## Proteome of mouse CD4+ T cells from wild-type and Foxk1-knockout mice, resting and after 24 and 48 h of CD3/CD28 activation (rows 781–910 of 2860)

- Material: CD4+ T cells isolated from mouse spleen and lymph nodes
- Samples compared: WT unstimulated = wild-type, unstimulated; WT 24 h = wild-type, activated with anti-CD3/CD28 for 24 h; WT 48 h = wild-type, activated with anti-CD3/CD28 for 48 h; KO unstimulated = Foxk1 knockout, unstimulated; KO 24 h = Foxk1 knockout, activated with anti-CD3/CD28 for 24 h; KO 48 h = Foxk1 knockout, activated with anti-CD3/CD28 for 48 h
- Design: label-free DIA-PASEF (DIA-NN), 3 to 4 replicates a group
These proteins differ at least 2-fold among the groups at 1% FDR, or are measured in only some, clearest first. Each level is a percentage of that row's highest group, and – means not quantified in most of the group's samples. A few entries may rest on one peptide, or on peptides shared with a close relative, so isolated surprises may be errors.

- Glmn Glomulin [Q8BZM1]	WT unstimulated = 37, WT 24 h = 77, WT 48 h = 91, KO unstimulated = 38, KO 24 h = 74, KO 48 h = 100
- Btf3 Transcription factor BTF3 [Q64152]	WT unstimulated = 35, WT 24 h = 72, WT 48 h = 81, KO unstimulated = 25, KO 24 h = 73, KO 48 h = 100
- Hsd17b8 (3R)-3-hydroxyacyl-CoA dehydrogenase [P50171]	WT unstimulated = 91, WT 24 h = 54, WT 48 h = 31, KO unstimulated = 100, KO 24 h = 61, KO 48 h = 42
- Comp Cartilage oligomeric matrix protein [Q9R0G6]	WT unstimulated = –, WT 24 h = 59, WT 48 h = 16, KO unstimulated = –, KO 24 h = 100, KO 48 h = 34
- Dhodh Dihydroorotate dehydrogenase (quinone), mitochondrial [O35435]	WT unstimulated = 37, WT 24 h = 79, WT 48 h = 100, KO unstimulated = 43, KO 24 h = 62, KO 48 h = 81
- Naaa N-acylethanolamine-hydrolyzing acid amidase [Q9D7V9]	WT unstimulated = 73, WT 24 h = 20, WT 48 h = –, KO unstimulated = 100, KO 24 h = 23, KO 48 h = 16
- Scrn3 Secernin-3 [Q3TMH2]	WT unstimulated = 100, WT 24 h = 39, WT 48 h = 25, KO unstimulated = 74, KO 24 h = 46, KO 48 h = 27
- Shq1 Protein SHQ1 homolog [Q7TMX5]	WT unstimulated = 28, WT 24 h = 92, WT 48 h = 100, KO unstimulated = 27, KO 24 h = 92, KO 48 h = 86
- Rab37 Ras-related protein Rab-37 [Q9JKM7]	WT unstimulated = 96, WT 24 h = 47, WT 48 h = 25, KO unstimulated = 100, KO 24 h = 55, KO 48 h = 32
- Stap1 Signal-transducing adaptor protein 1 [Q9JM90]	WT unstimulated = 43, WT 24 h = 65, WT 48 h = 71, KO unstimulated = 31, KO 24 h = 87, KO 48 h = 100
- Ifi35 Interferon-induced 35 kDa protein homolog [Q9D8C4]	WT unstimulated = 100, WT 24 h = 59, WT 48 h = 33, KO unstimulated = 88, KO 24 h = 69, KO 48 h = 47
- Ckap2l Cytoskeleton-associated protein 2-like [Q7TS74]	WT unstimulated = –, WT 24 h = 55, WT 48 h = 100, KO unstimulated = –, KO 24 h = 27, KO 48 h = 86
- Eef2 Elongation factor 2 [P58252]	WT unstimulated = 40, WT 24 h = 90, WT 48 h = 96, KO unstimulated = 36, KO 24 h = 73, KO 48 h = 100
- Sugt1 Protein SGT1 homolog [Q9CX34]	WT unstimulated = 46, WT 24 h = 64, WT 48 h = 91, KO unstimulated = 38, KO 24 h = 65, KO 48 h = 100
- Sh3kbp1 SH3 domain-containing kinase-binding protein 1 [Q8R550]	WT unstimulated = 100, WT 24 h = 64, WT 48 h = 39, KO unstimulated = 91, KO 24 h = 67, KO 48 h = 47
- Ube2e1 Ubiquitin-conjugating enzyme E2 E1 [P52482]	WT unstimulated = 27, WT 24 h = 56, WT 48 h = 88, KO unstimulated = 19, KO 24 h = 55, KO 48 h = 100
- Poll DNA polymerase lambda [Q9QXE2]	WT unstimulated = 96, WT 24 h = 39, WT 48 h = 24, KO unstimulated = 100, KO 24 h = 53, KO 48 h = 27
- Irf1 Interferon regulatory factor 1 [P15314]	WT unstimulated = 26, WT 24 h = 58, WT 48 h = 80, KO unstimulated = 24, KO 24 h = 78, KO 48 h = 100
- Apobec3 DNA dC->dU-editing enzyme APOBEC-3 [Q99J72]	WT unstimulated = 32, WT 24 h = 46, WT 48 h = 100, KO unstimulated = 27, KO 24 h = 41, KO 48 h = 81
- Dnah7b Dynein, axonemal, heavy chain 7B [A0A087WPC9]	WT unstimulated = 100, WT 24 h = 25, WT 48 h = 7, KO unstimulated = 62, KO 24 h = 38, KO 48 h = 21
- Lta4h Leukotriene A-4 hydrolase [P24527]	WT unstimulated = 94, WT 24 h = 60, WT 48 h = 35, KO unstimulated = 100, KO 24 h = 65, KO 48 h = 44
- Stard10 START domain-containing protein 10 [Q9JMD3]	WT unstimulated = 100, WT 24 h = 45, WT 48 h = 17, KO unstimulated = 88, KO 24 h = 43, KO 48 h = 23
- Rabggtb Geranylgeranyl transferase type-2 subunit beta [P53612]	WT unstimulated = 37, WT 24 h = 75, WT 48 h = 100, KO unstimulated = 26, KO 24 h = 56, KO 48 h = 91
- Aamdc Mth938 domain-containing protein [Q8R0P4]	WT unstimulated = 100, WT 24 h = 56, WT 48 h = 31, KO unstimulated = 93, KO 24 h = 68, KO 48 h = 47
- Endod1 Endonuclease domain-containing 1 protein [Q8C522]	WT unstimulated = 96, WT 24 h = 52, WT 48 h = 31, KO unstimulated = 100, KO 24 h = 58, KO 48 h = 36
- Utp14a U3 small nucleolar RNA-associated protein 14 homolog A [Q640M1]	WT unstimulated = 43, WT 24 h = 81, WT 48 h = 100, KO unstimulated = 43, KO 24 h = 76, KO 48 h = 96
- Mis18bp1 Mis18-binding protein 1 [Q80WQ8]	WT unstimulated = 26, WT 24 h = 35, WT 48 h = 100, KO unstimulated = –, KO 24 h = 35, KO 48 h = 89
- Pstpip1 Proline-serine-threonine phosphatase-interacting protein 1 [P97814]	WT unstimulated = 100, WT 24 h = 54, WT 48 h = 35, KO unstimulated = 75, KO 24 h = 55, KO 48 h = 35
- Kdm6b Lysine-specific demethylase 6B [Q5NCY0]	WT unstimulated = 29, WT 24 h = 77, WT 48 h = 100, KO unstimulated = 32, KO 24 h = 62, KO 48 h = 73
- Rfx5 DNA-binding protein Rfx5 [Q9JL61]	WT unstimulated = 97, WT 24 h = 40, WT 48 h = 32, KO unstimulated = 100, KO 24 h = 52, KO 48 h = 32
- Ddx18 ATP-dependent RNA helicase DDX18 [Q8K363]	WT unstimulated = 34, WT 24 h = 74, WT 48 h = 100, KO unstimulated = 38, KO 24 h = 64, KO 48 h = 92
- Ighv6-3 Immunoglobulin heavy variable 6-3 [A0A075B5T2]	WT unstimulated = 77, WT 24 h = 26, WT 48 h = –, KO unstimulated = 100, KO 24 h = 39, KO 48 h = 11
- Capg Macrophage-capping protein [P24452]	WT unstimulated = 72, WT 24 h = 68, WT 48 h = 33, KO unstimulated = 100, KO 24 h = 98, KO 48 h = 56
- Top2b DNA topoisomerase 2-beta [Q64511]	WT unstimulated = 100, WT 24 h = 52, WT 48 h = 37, KO unstimulated = 98, KO 24 h = 50, KO 48 h = 43
- Cdc20 Cell division cycle protein 20 homolog [Q9JJ66]	WT unstimulated = –, WT 24 h = 32, WT 48 h = 77, KO unstimulated = –, KO 24 h = 26, KO 48 h = 100
- H1f10 H1 histone family, member X [Q80ZM5]	WT unstimulated = 75, WT 24 h = 28, WT 48 h = 13, KO unstimulated = 100, KO 24 h = 45, KO 48 h = –
- Rtn2 Reticulon-2 [O70622]	WT unstimulated = 13, WT 24 h = 5, WT 48 h = 4, KO unstimulated = 100, KO 24 h = 46, KO 48 h = 14
- Rab27b Ras-related protein Rab-27B [Q99P58]	WT unstimulated = 79, WT 24 h = 33, WT 48 h = 18, KO unstimulated = 100, KO 24 h = 50, KO 48 h = 16
- Cd247 T-cell surface glycoprotein CD3 zeta chain [P24161]	WT unstimulated = 100, WT 24 h = 48, WT 48 h = 41, KO unstimulated = 90, KO 24 h = 48, KO 48 h = 38
- S100a13 Protein S100-A13 [P97352]	WT unstimulated = 88, WT 24 h = 55, WT 48 h = 26, KO unstimulated = 100, KO 24 h = 59, KO 48 h = 36
- Pag1 Phosphoprotein associated with glycosphingolipid-enriched microdomains 1 [Q3U1F9]	WT unstimulated = 100, WT 24 h = 48, WT 48 h = 32, KO unstimulated = 85, KO 24 h = 43, KO 48 h = 31
- Nlrx1 NLR family member X1 [Q3TL44]	WT unstimulated = 85, WT 24 h = 47, WT 48 h = 25, KO unstimulated = 100, KO 24 h = 53, KO 48 h = 34
- Cst3 Cystatin-C [P21460]	WT unstimulated = 100, WT 24 h = 28, WT 48 h = 22, KO unstimulated = 90, KO 24 h = 34, KO 48 h = 25
- Ttf2 Transcription termination factor 2 [Q5NC05]	WT unstimulated = 40, WT 24 h = 65, WT 48 h = 95, KO unstimulated = 38, KO 24 h = 56, KO 48 h = 100
- Gns N-acetylglucosamine-6-sulfatase [Q8BFR4]	WT unstimulated = 73, WT 24 h = 54, WT 48 h = 31, KO unstimulated = 100, KO 24 h = 59, KO 48 h = 37
- Slc25a33 Solute carrier family 25 member 33 [Q3TZX3]	WT unstimulated = 23, WT 24 h = 61, WT 48 h = 100, KO unstimulated = 21, KO 24 h = 52, KO 48 h = 76
- Tbc1d10c Carabin [Q8C9V1]	WT unstimulated = 100, WT 24 h = 47, WT 48 h = 31, KO unstimulated = 93, KO 24 h = 49, KO 48 h = 35
- Gins4 DNA replication complex GINS protein SLD5 [Q99LZ3]	WT unstimulated = 22, WT 24 h = 74, WT 48 h = 74, KO unstimulated = 21, KO 24 h = 68, KO 48 h = 100
- Psmg4 Proteasome assembly chaperone 4 [P0C7N9]	WT unstimulated = 26, WT 24 h = 77, WT 48 h = 100, KO unstimulated = 27, KO 24 h = 69, KO 48 h = 79
- Rgs10 Regulator of G-protein signaling 10 [Q9CQE5]	WT unstimulated = 92, WT 24 h = 67, WT 48 h = 27, KO unstimulated = 100, KO 24 h = 80, KO 48 h = 38
- Acaca Acetyl-CoA carboxylase 1 [Q5SWU9]	WT unstimulated = 44, WT 24 h = 81, WT 48 h = 100, KO unstimulated = 46, KO 24 h = 70, KO 48 h = 91
- P2rx4 P2X purinoceptor 4 [Q9JJX6]	WT unstimulated = 64, WT 24 h = 27, WT 48 h = 18, KO unstimulated = 100, KO 24 h = 32, KO 48 h = 17
- Asns Asparagine synthetase [glutamine-hydrolyzing] [Q61024]	WT unstimulated = 24, WT 24 h = 28, WT 48 h = 100, KO unstimulated = 22, KO 24 h = 23, KO 48 h = 44
- Eif3l Eukaryotic translation initiation factor 3 subunit L [Q8QZY1]	WT unstimulated = 44, WT 24 h = 93, WT 48 h = 94, KO unstimulated = 40, KO 24 h = 88, KO 48 h = 100
- Lamb2 Laminin subunit beta-2 [Q61292]	WT unstimulated = 78, WT 24 h = 29, WT 48 h = 13, KO unstimulated = 100, KO 24 h = 39, KO 48 h = 17
- Bcl2l1 Bcl-2-like protein 1 [Q64373]	WT unstimulated = 18, WT 24 h = 100, WT 48 h = 43, KO unstimulated = 24, KO 24 h = 75, KO 48 h = 68
- Eif3d Eukaryotic translation initiation factor 3 subunit D [O70194]	WT unstimulated = 40, WT 24 h = 76, WT 48 h = 100, KO unstimulated = 32, KO 24 h = 64, KO 48 h = 84
- H2-DMa Class II histocompatibility antigen, M alpha chain [P28078]	WT unstimulated = 52, WT 24 h = 28, WT 48 h = –, KO unstimulated = 100, KO 24 h = 38, KO 48 h = 19
- Gstk1 Glutathione S-transferase kappa 1 [Q9DCM2]	WT unstimulated = 84, WT 24 h = 53, WT 48 h = 35, KO unstimulated = 100, KO 24 h = 53, KO 48 h = 40
- Plcg2 1-phosphatidylinositol 4,5-bisphosphate phosphodiesterase gamma-2 [Q8CIH5]	WT unstimulated = 57, WT 24 h = 46, WT 48 h = 28, KO unstimulated = 100, KO 24 h = 54, KO 48 h = 39
- Sptbn1 Spectrin beta chain, non-erythrocytic 1 [Q62261]	WT unstimulated = 99, WT 24 h = 57, WT 48 h = 40, KO unstimulated = 100, KO 24 h = 61, KO 48 h = 42
- Esf1 ESF1 homolog [Q3V1V3]	WT unstimulated = 39, WT 24 h = 70, WT 48 h = 100, KO unstimulated = 37, KO 24 h = 63, KO 48 h = 85
- Flot1 Flotillin-1 [O08917]	WT unstimulated = 96, WT 24 h = 50, WT 48 h = 32, KO unstimulated = 100, KO 24 h = 54, KO 48 h = 32
- Chek1 Serine/threonine-protein kinase Chk1 [O35280]	WT unstimulated = 19, WT 24 h = 100, WT 48 h = 100, KO unstimulated = 35, KO 24 h = 80, KO 48 h = 98
- Zng1 Zinc-regulated GTPase metalloprotein activator 1 [Q8VEH6]	WT unstimulated = 29, WT 24 h = 59, WT 48 h = 100, KO unstimulated = 29, KO 24 h = 48, KO 48 h = 88
- Vezf1 Vascular endothelial zinc finger 1 [Q5SXC4]	WT unstimulated = 100, WT 24 h = 36, WT 48 h = 26, KO unstimulated = 76, KO 24 h = 33, KO 48 h = 35
- Tnrc6a Trinucleotide repeat-containing gene 6A protein [Q3UHK8]	WT unstimulated = 39, WT 24 h = 67, WT 48 h = 100, KO unstimulated = 32, KO 24 h = 71, KO 48 h = 83
- Galk1 Galactokinase [Q9R0N0]	WT unstimulated = 47, WT 24 h = 85, WT 48 h = 100, KO unstimulated = 39, KO 24 h = 68, KO 48 h = 93
- Vars1 Valine--tRNA ligase [Q9Z1Q9]	WT unstimulated = 49, WT 24 h = 78, WT 48 h = 100, KO unstimulated = 44, KO 24 h = 71, KO 48 h = 93
- Nkrf NF-kappa-B-repressing factor [Q8BY02]	WT unstimulated = 40, WT 24 h = 64, WT 48 h = 100, KO unstimulated = 36, KO 24 h = 56, KO 48 h = 75
- Lama5 Laminin subunit alpha-5 [Q61001]	WT unstimulated = 82, WT 24 h = 38, WT 48 h = 17, KO unstimulated = 100, KO 24 h = 47, KO 48 h = 23
- Idh2 Isocitrate dehydrogenase [NADP], mitochondrial [P54071]	WT unstimulated = 83, WT 24 h = 59, WT 48 h = 37, KO unstimulated = 100, KO 24 h = 67, KO 48 h = 45
- Lamb1 Laminin subunit beta-1 [P02469]	WT unstimulated = 73, WT 24 h = 30, WT 48 h = 17, KO unstimulated = 100, KO 24 h = 56, KO 48 h = 22
- Notch2 Neurogenic locus notch homolog protein 2 [O35516]	WT unstimulated = 28, WT 24 h = 67, WT 48 h = 100, KO unstimulated = 25, KO 24 h = 57, KO 48 h = 91
- Acsf2 Medium-chain acyl-CoA ligase ACSF2, mitochondrial [Q8VCW8]	WT unstimulated = 90, WT 24 h = 55, WT 48 h = 36, KO unstimulated = 100, KO 24 h = 66, KO 48 h = 47
- Gphn Gephyrin [Q8BUV3]	WT unstimulated = 40, WT 24 h = 76, WT 48 h = 100, KO unstimulated = 33, KO 24 h = 52, KO 48 h = 84
- Znhit3 Zinc finger HIT domain-containing protein 3 [Q9CQK1]	WT unstimulated = 27, WT 24 h = 50, WT 48 h = 100, KO unstimulated = 20, KO 24 h = 30, KO 48 h = 73
- Prmt5 Protein arginine N-methyltransferase 5 [Q8CIG8]	WT unstimulated = 36, WT 24 h = 77, WT 48 h = 100, KO unstimulated = 38, KO 24 h = 66, KO 48 h = 93
- Cdkn2aip CDKN2A-interacting protein [Q8BI72]	WT unstimulated = 100, WT 24 h = 50, WT 48 h = 42, KO unstimulated = 95, KO 24 h = 63, KO 48 h = 50
- Nmd3 60S ribosomal export protein NMD3 [Q99L48]	WT unstimulated = 40, WT 24 h = 87, WT 48 h = 100, KO unstimulated = 37, KO 24 h = 72, KO 48 h = 95
- Cpm Carboxypeptidase M [Q80V42]	WT unstimulated = 98, WT 24 h = 54, WT 48 h = 26, KO unstimulated = 100, KO 24 h = 73, KO 48 h = 34
- Hdhd5 Haloacid dehalogenase-like hydrolase domain-containing 5 [Q91WM2]	WT unstimulated = 100, WT 24 h = 66, WT 48 h = 32, KO unstimulated = 100, KO 24 h = 71, KO 48 h = 42
- Dtymk Thymidylate kinase [P97930]	WT unstimulated = 44, WT 24 h = 63, WT 48 h = 84, KO unstimulated = 41, KO 24 h = 63, KO 48 h = 100
- Msmo1 Methylsterol monooxygenase 1 [Q9CRA4]	WT unstimulated = 15, WT 24 h = 20, WT 48 h = 100, KO unstimulated = 17, KO 24 h = 22, KO 48 h = 47
- Lama4 Laminin subunit alpha-4 [P97927]	WT unstimulated = 92, WT 24 h = 41, WT 48 h = 18, KO unstimulated = 100, KO 24 h = 39, KO 48 h = 16
- Sptan1 Spectrin alpha chain, non-erythrocytic 1 [P16546]	WT unstimulated = 100, WT 24 h = 56, WT 48 h = 43, KO unstimulated = 99, KO 24 h = 63, KO 48 h = 44
- Ush2A Usherin [Q2QI47]	WT unstimulated = 100, WT 24 h = 13, WT 48 h = –, KO unstimulated = 81, KO 24 h = 26, KO 48 h = –
- H2-Aa H-2 class II histocompatibility antigen, A-B alpha chain [P14434]	WT unstimulated = 58, WT 24 h = 18, WT 48 h = –, KO unstimulated = 100, KO 24 h = 27, KO 48 h = –
- Gm50478 Predicted gene, 50478 [A0A494BB10]	WT unstimulated = 35, WT 24 h = 81, WT 48 h = 95, KO unstimulated = 41, KO 24 h = 79, KO 48 h = 100
- Xaf1 XIAP-associated factor 1 [Q5NBU8]	WT unstimulated = 100, WT 24 h = 28, WT 48 h = –, KO unstimulated = 100, KO 24 h = 35, KO 48 h = 17
- Uap1l1 UDP-N-acetylhexosamine pyrophosphorylase-like protein 1 [Q3TW96]	WT unstimulated = 87, WT 24 h = 57, WT 48 h = 32, KO unstimulated = 100, KO 24 h = 60, KO 48 h = 45
- Sqstm1 Sequestosome-1 [Q64337]	WT unstimulated = 25, WT 24 h = 75, WT 48 h = 49, KO unstimulated = 27, KO 24 h = 100, KO 48 h = 52
- Lpxn Leupaxin [Q99N69]	WT unstimulated = 100, WT 24 h = 49, WT 48 h = 29, KO unstimulated = 74, KO 24 h = 55, KO 48 h = 42
- Eci1 Enoyl-CoA delta isomerase 1, mitochondrial [P42125]	WT unstimulated = 84, WT 24 h = 48, WT 48 h = 34, KO unstimulated = 100, KO 24 h = 50, KO 48 h = 33
- Ethe1 Persulfide dioxygenase ETHE1, mitochondrial [Q9DCM0]	WT unstimulated = 96, WT 24 h = 54, WT 48 h = 33, KO unstimulated = 100, KO 24 h = 51, KO 48 h = 48
- Zfand5 AN1-type zinc finger protein 5 [O88878]	WT unstimulated = 21, WT 24 h = 56, WT 48 h = 100, KO unstimulated = –, KO 24 h = 33, KO 48 h = 80
- Hypk Huntingtin-interacting protein K [Q9CR41]	WT unstimulated = 21, WT 24 h = 83, WT 48 h = 95, KO unstimulated = –, KO 24 h = 74, KO 48 h = 100
- Numa1 Nuclear mitotic apparatus protein 1 [E9Q7G0]	WT unstimulated = 92, WT 24 h = 51, WT 48 h = 40, KO unstimulated = 100, KO 24 h = 58, KO 48 h = 46
- Bag6 Large proline-rich protein BAG6 [Q9Z1R2]	WT unstimulated = 41, WT 24 h = 78, WT 48 h = 89, KO unstimulated = 43, KO 24 h = 77, KO 48 h = 100
- Ciapin1 Anamorsin [Q8WTY4]	WT unstimulated = 40, WT 24 h = 77, WT 48 h = 100, KO unstimulated = 38, KO 24 h = 68, KO 48 h = 95
- Atl2 Atlastin-2 [Q6PA06]	WT unstimulated = 31, WT 24 h = 61, WT 48 h = 100, KO unstimulated = 38, KO 24 h = 64, KO 48 h = 86
- Ybx1 Y-box-binding protein 1 [P62960]	WT unstimulated = 33, WT 24 h = 84, WT 48 h = 86, KO unstimulated = 30, KO 24 h = 82, KO 48 h = 100
- Nrf1 Nuclear respiratory factor 1 [Q9WU00]	WT unstimulated = 88, WT 24 h = 47, WT 48 h = 33, KO unstimulated = 100, KO 24 h = 52, KO 48 h = 37
- Thbs4 Thrombospondin-4 [Q9Z1T2]	WT unstimulated = 17, WT 24 h = 72, WT 48 h = 39, KO unstimulated = –, KO 24 h = 100, KO 48 h = 36
- Tpp1 Tripeptidyl-peptidase 1 [O89023]	WT unstimulated = 98, WT 24 h = 45, WT 48 h = 30, KO unstimulated = 100, KO 24 h = 53, KO 48 h = 30
- Rpap3 RNA polymerase II-associated protein 3 [Q9D706]	WT unstimulated = 40, WT 24 h = 76, WT 48 h = 100, KO unstimulated = 43, KO 24 h = 78, KO 48 h = 91
- Mrpl1 Large ribosomal subunit protein uL1m [Q99N96]	WT unstimulated = 43, WT 24 h = 64, WT 48 h = 100, KO unstimulated = 41, KO 24 h = 60, KO 48 h = 98
- Dnaaf5 Dynein axonemal assembly factor 5 [B9EJR8]	WT unstimulated = 36, WT 24 h = 71, WT 48 h = 92, KO unstimulated = 38, KO 24 h = 67, KO 48 h = 100
- Ifi30 Gamma-interferon-inducible lysosomal thiol reductase [Q9ESY9]	WT unstimulated = 96, WT 24 h = 62, WT 48 h = 100, KO unstimulated = 93, KO 24 h = 20, KO 48 h = 100
- Runx1 Runt-related transcription factor 1 [Q03347]	WT unstimulated = 100, WT 24 h = 50, WT 48 h = 42, KO unstimulated = 84, KO 24 h = 46, KO 48 h = 36
- Trmt2a tRNA (uracil-5-)-methyltransferase homolog A [Q8BNV1]	WT unstimulated = 46, WT 24 h = 85, WT 48 h = 100, KO unstimulated = 43, KO 24 h = 73, KO 48 h = 91
- Ikbke Inhibitor of nuclear factor kappa-B kinase subunit epsilon [Q9R0T8]	WT unstimulated = 100, WT 24 h = 58, WT 48 h = 35, KO unstimulated = 87, KO 24 h = 66, KO 48 h = 45
- Trpv2 Transient receptor potential cation channel subfamily V member 2 [Q9WTR1]	WT unstimulated = 100, WT 24 h = 50, WT 48 h = 35, KO unstimulated = 95, KO 24 h = 77, KO 48 h = 42
- Cfap298 Cilia- and flagella-associated protein 298 [Q8BL95]	WT unstimulated = 34, WT 24 h = 70, WT 48 h = 100, KO unstimulated = 35, KO 24 h = 81, KO 48 h = 99
- S100a10 Protein S100-A10 [P08207]	WT unstimulated = 87, WT 24 h = 53, WT 48 h = 24, KO unstimulated = 100, KO 24 h = 66, KO 48 h = 42
- Lgals1 Galectin-1 [P16045]	WT unstimulated = 100, WT 24 h = 35, WT 48 h = 37, KO unstimulated = 100, KO 24 h = 43, KO 48 h = 45
- Gnl3l Guanine nucleotide-binding protein-like 3-like protein [Q6PGG6]	WT unstimulated = 42, WT 24 h = 78, WT 48 h = 88, KO unstimulated = 41, KO 24 h = 75, KO 48 h = 100
- Dgkz Diacylglycerol kinase zeta [Q80UP3]	WT unstimulated = 100, WT 24 h = 53, WT 48 h = 40, KO unstimulated = 79, KO 24 h = 63, KO 48 h = 51
- Abt1 Activator of basal transcription 1 [Q9QYL7]	WT unstimulated = 48, WT 24 h = 79, WT 48 h = 100, KO unstimulated = 40, KO 24 h = 78, KO 48 h = 98
- Fabp5 Fatty acid-binding protein 5 [Q05816]	WT unstimulated = 23, WT 24 h = 36, WT 48 h = 100, KO unstimulated = 19, KO 24 h = 21, KO 48 h = 62
- Nipsnap2 Protein NipSnap homolog 2 [O55126]	WT unstimulated = 86, WT 24 h = 36, WT 48 h = 23, KO unstimulated = 100, KO 24 h = 52, KO 48 h = 23
- Lap3 Cytosol aminopeptidase [Q9CPY7]	WT unstimulated = 43, WT 24 h = 77, WT 48 h = 100, KO unstimulated = 45, KO 24 h = 59, KO 48 h = 90
- Bcl2l11 Bcl-2-like protein 11 [O54918]	WT unstimulated = 74, WT 24 h = 74, WT 48 h = 35, KO unstimulated = 100, KO 24 h = 73, KO 48 h = 38
- Yme1l1 ATP-dependent zinc metalloprotease YME1L1 [O88967]	WT unstimulated = 48, WT 24 h = 85, WT 48 h = 100, KO unstimulated = 43, KO 24 h = 77, KO 48 h = 98
- Chaf1a Chromatin assembly factor 1 subunit A [Q9QWF0]	WT unstimulated = 35, WT 24 h = 65, WT 48 h = 100, KO unstimulated = –, KO 24 h = 52, KO 48 h = 96
- Mrpl32 Large ribosomal subunit protein bL32m [Q9DCI9]	WT unstimulated = 36, WT 24 h = 59, WT 48 h = 100, KO unstimulated = 27, KO 24 h = 45, KO 48 h = 80
- Slc23a2 Solute carrier family 23 member 2 [Q9EPR4]	WT unstimulated = 28, WT 24 h = 49, WT 48 h = 100, KO unstimulated = 21, KO 24 h = 51, KO 48 h = 86
- Sgpl1 Sphingosine-1-phosphate lyase 1 [Q8R0X7]	WT unstimulated = 90, WT 24 h = 59, WT 48 h = 40, KO unstimulated = 100, KO 24 h = 67, KO 48 h = 38
- Stk39 STE20/SPS1-related proline-alanine-rich protein kinase [Q9Z1W9]	WT unstimulated = 42, WT 24 h = 50, WT 48 h = 100, KO unstimulated = 36, KO 24 h = 40, KO 48 h = 98
- Pnkp Bifunctional polynucleotide phosphatase/kinase [Q9JLV6]	WT unstimulated = 100, WT 24 h = 68, WT 48 h = 39, KO unstimulated = 89, KO 24 h = 67, KO 48 h = 42